Title: Protein cargo of extracellular vesicles from human hCMEC/D3 brain microvascular endothelial cells exposed to blood-brain barrier-disrupting factors

hCMEC/D3 is an immortalized human brain microvascular endothelial cell line used to model the blood-brain barrier. The cells were kept in serum-free medium alone or with TNFα, IL-1β, the complement anaphylatoxin C5a, or epinephrine for 12 hours. Extracellular vesicles were then collected from the supernatant. All four factors can raise blood-brain barrier permeability and may be elevated in the serum of people with systemic lupus erythematosus.

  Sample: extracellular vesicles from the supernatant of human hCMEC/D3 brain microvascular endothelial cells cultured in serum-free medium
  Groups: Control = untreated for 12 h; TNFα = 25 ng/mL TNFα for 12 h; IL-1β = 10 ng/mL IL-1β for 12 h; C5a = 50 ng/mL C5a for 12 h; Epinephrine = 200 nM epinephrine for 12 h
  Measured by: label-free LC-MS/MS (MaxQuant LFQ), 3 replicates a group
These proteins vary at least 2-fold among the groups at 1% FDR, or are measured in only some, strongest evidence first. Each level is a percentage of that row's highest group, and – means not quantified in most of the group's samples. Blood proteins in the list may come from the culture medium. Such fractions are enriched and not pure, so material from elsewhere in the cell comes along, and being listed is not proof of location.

symbol	name	Control	TNFα	IL-1β	C5a	Epinephrine
CSE1L	Exportin-2	13	36	4	100	9
LNPEP	Leucyl-cystinyl aminopeptidase	100	47	8	12	–
SSRP1	FACT complex subunit SSRP1	100	11	68	94	36
PSMD8	26S proteasome non-ATPase regulatory subunit 8	35	100	18	7	35
IPO5	Importin-5	7	100	64	54	63
HNRNPF	Heterogeneous nuclear ribonucleoprotein F	14	100	–	12	23
FADS1	Acyl-CoA (8-3)-desaturase	–	47	100	–	14
SNRNP200	U5 small nuclear ribonucleoprotein 200 kDa helicase	100	78	10	29	11
NOLC1	Nucleolar and coiled-body phosphoprotein 1	64	16	63	71	100
UMPS	Uridine 5'-monophosphate synthase	15	100	57	59	68
LRPPRC	Leucine-rich PPR motif-containing protein, mitochondrial	100	16	11	13	–
HTRA1	Serine protease HTRA1	31	16	26	40	100
ADSS2	Adenylosuccinate synthetase isozyme 2	23	100	73	21	60
BTF3	Transcription factor BTF3	–	100	28	17	19
SRRM1	Serine/arginine repetitive matrix protein 1	63	20	75	88	100
DDAH2	Putative hydrolase DDAH2	24	52	100	78	86
AIDA	Axin interactor, dorsalization-associated protein	17	49	100	92	76
MAP1B	Microtubule-associated protein 1B	28	100	30	17	65
CALCOCO2	Calcium-binding and coiled-coil domain-containing protein 2	100	22	37	–	–
SH3BP4	SH3 domain-binding protein 4	17	63	100	79	77
H1-5	Histone H1.5	49	23	64	100	37
THBS1	Thrombospondin-1	50	28	100	71	40
KHSRP	Far upstream element-binding protein 2	96	100	21	53	36
LUC7L2	Putative RNA-binding protein Luc7-like 2	100	21	53	85	–
OXSR1	Serine/threonine-protein kinase OSR1	27	52	73	78	100
MAP1LC3B/MAP1LC3B2	Microtubule-associated protein 1 light chain 3 beta	100	46	55	46	30
RPLP1	Large ribosomal subunit protein P1	54	100	36	27	34
PLEC	Plectin	77	100	28	27	64
ANKFY1	Rabankyrin-5	100	91	27	36	52
ARGLU1	Arginine and glutamate-rich protein 1	79	28	80	100	67
SRSF2	Serine/arginine-rich splicing factor 2	100	30	56	88	47
PPP1R12A	Protein phosphatase 1 regulatory subunit 12A	100	87	27	34	69
GJA1	Gap junction alpha-1 protein	100	27	51	51	27
MCTS1/MCTS2	Malignant T-cell-amplified sequence 1	27	100	74	90	93
MAGOH/MAGOHB	Protein mago nashi homolog	64	100	51	27	34
CSK	Tyrosine-protein kinase CSK	47	100	71	33	47
RBBP7	Histone-binding protein RBBP7	54	100	36	32	29
SLC7A5	Large neutral amino acids transporter small subunit 1	44	37	84	100	80
PSMC5	26S proteasome regulatory subunit 8	64	100	34	31	66
FHL1	Four and a half LIM domains protein 1	31	57	100	92	78
SNRPD2	Small nuclear ribonucleoprotein Sm D2	41	100	34	37	29
TPP1	Tripeptidyl-peptidase 1	100	53	31	–	50
NPC2	NPC intracellular cholesterol transporter 2	100	49	32	34	34
PGM1	Phosphoglucomutase-1	31	100	88	56	49
TGFBR2	TGF-beta receptor type-2	100	40	46	56	40
LSM2	U6 snRNA-associated Sm-like protein LSm2	68	100	55	32	31
TMEM59	Transmembrane protein 59	100	47	49	56	38
EPB41L3	Band 4.1-like protein 3	40	56	100	98	90
SELL	L-selectin	75	38	73	100	82
COL1A2	Collagen alpha-2(I) chain	47	31	79	66	100
FERMT2	Fermitin family homolog 2	41	57	100	95	82
GNL2	Nucleolar GTP-binding protein 2	74	34	74	100	84
CD99	CD99 antigen	40	48	78	100	80
GYG1	Glycogenin-1	100	39	46	57	47
STX6	Syntaxin-6	100	63	61	58	34
IFNGR1	Interferon gamma receptor 1	100	37	47	55	37
RUVBL2	RuvB-like 2	62	100	33	34	72
PLXNA2	Plexin-A2	67	64	100	70	37
EPB41L1	Band 4.1-like protein 1	39	64	100	88	76
BCAP31	B-cell receptor-associated protein 31	100	33	61	68	46
C1RL	Complement C1r subcomponent-like protein	67	40	79	100	80
COL8A1	Collagen alpha-1(VIII) chain	53	33	75	93	100
SRSF7	Serine/arginine-rich splicing factor 7	93	40	76	100	62
NDE1	Nuclear distribution protein nudE homolog 1	42	39	83	75	100
TRA2B	Transformer-2 protein homolog beta	89	41	74	100	83
SRSF5	Serine/arginine-rich splicing factor 5	100	40	83	99	64
PLP2	Proteolipid protein 2	42	50	84	100	87
AKAP12	A-kinase anchor protein 12	43	49	100	91	76
ITM2B	Integral membrane protein 2B	100	51	44	55	44
SERPINE1	Plasminogen activator inhibitor 1	44	77	100	62	70
H3-7	Histone H3-7	68	42	82	98	100
H1-2	Histone H1.2	83	43	87	100	49
RAB23	Ras-related protein Rab-23	45	59	91	100	77
CALR	Calreticulin	100	40	61	67	57
CPB2	Carboxypeptidase B2	62	39	69	100	68
INS/INS-IGF2	Insulin	62	43	82	100	38
PGLYRP2	N-acetylmuramoyl-L-alanine amidase	60	45	75	100	74
CD276	CD276 antigen	40	58	87	78	100
RPLP2	Large ribosomal subunit protein P2	75	100	43	49	64
MME	Neprilysin	46	90	71	62	100
SQSTM1	Sequestosome-1	100	46	60	64	41
RNPS1	RNA-binding protein with serine-rich domain 1	88	41	93	94	100
RPL12	Large ribosomal subunit protein uL11	54	100	44	41	55
SPTBN1	Spectrin beta chain, non-erythrocytic 1	100	74	47	39	54
EGFR	Epidermal growth factor receptor	49	61	100	99	85
RPLP0	Large ribosomal subunit protein uL10	67	100	49	47	65
ARPC5L	Actin-related protein 2/3 complex subunit 5-like protein	59	100	53	47	44
SNX3	Sorting nexin-3	100	66	45	58	43
RPL10A	Large ribosomal subunit protein uL1	72	100	44	44	60
ATRN	Attractin	92	46	86	100	93
PSMB1	Proteasome subunit beta type-1	71	100	54	41	55
UAP1	UDP-N-acetylhexosamine pyrophosphorylase	47	99	100	93	90
FTL	Ferritin light chain	86	100	55	44	49
EPB41L2	Erythrocyte membrane protein band 4.1 like 2	50	57	100	88	77
MAP4	Microtubule-associated protein 4	48	87	96	100	97
MX1	Interferon-induced GTP-binding protein Mx1	67	100	51	49	86
TPM4	Tropomyosin alpha-4 chain	100	80	47	45	56
PSMD11	26S proteasome non-ATPase regulatory subunit 11	84	100	62	43	66
FUCA2	Plasma alpha-L-fucosidase	88	43	84	100	76
NPTN	Neuroplastin	73	43	92	100	100
SLC39A14	Metal cation symporter ZIP14	47	86	99	95	100
CBR1	Carbonyl reductase [NADPH] 1	49	100	82	88	97
PDLIM1	PDZ and LIM domain protein 1	100	99	47	57	76
RPL9	Large ribosomal subunit protein uL6	85	100	80	44	44
HNRNPC	Heterogeneous nuclear ribonucleoproteins C1/C2	59	46	100	79	59
LCAT	Phosphatidylcholine-sterol acyltransferase	70	46	83	100	86
PRSS23	Serine protease 23	86	48	83	100	86
HNRNPA1/HNRNPA1L3	Heterogeneous nuclear ribonucleoprotein A1	89	100	52	46	73
TPM3	Tropomyosin 3	100	90	49	52	74
H4C1	Histone H4	63	46	96	86	100
CFI	Complement factor I	75	46	85	100	68
PRKCSH	Glucosidase 2 subunit beta	100	46	64	69	61
RPS10		88	100	46	50	73
ORM1	Alpha-1-acid glycoprotein 1	100	49	77	91	73
SLC1A4	Neutral amino acid transporter A	60	46	79	100	74
CALU	Calumenin	100	46	72	73	58
BAIAP2	BAR/IMD domain-containing adapter protein 2	47	74	100	89	90
APMAP	Adipocyte plasma membrane-associated protein	100	50	79	91	79
FLNC	Filamin-C	94	100	48	53	79
FTH1	Ferritin heavy chain	100	96	60	49	54
LAMP1	Lysosome-associated membrane glycoprotein 1	100	74	63	57	49
CDH2	Cadherin-2	60	49	100	93	64

Plasminogen activator inhibitor 1 (SERPINE1) and thrombospondin-1 are both highest in vesicles from IL-1β-treated cells, which fits the known induction of these proteins by inflammatory cytokines in endothelium. Many of the rows that vary are nuclear RNA-binding and splicing proteins such as SRRM1, SNRNP200, SRSF2 and HNRNPF. Vesicle preparations commonly carry such ribonucleoprotein material along with true vesicle cargo.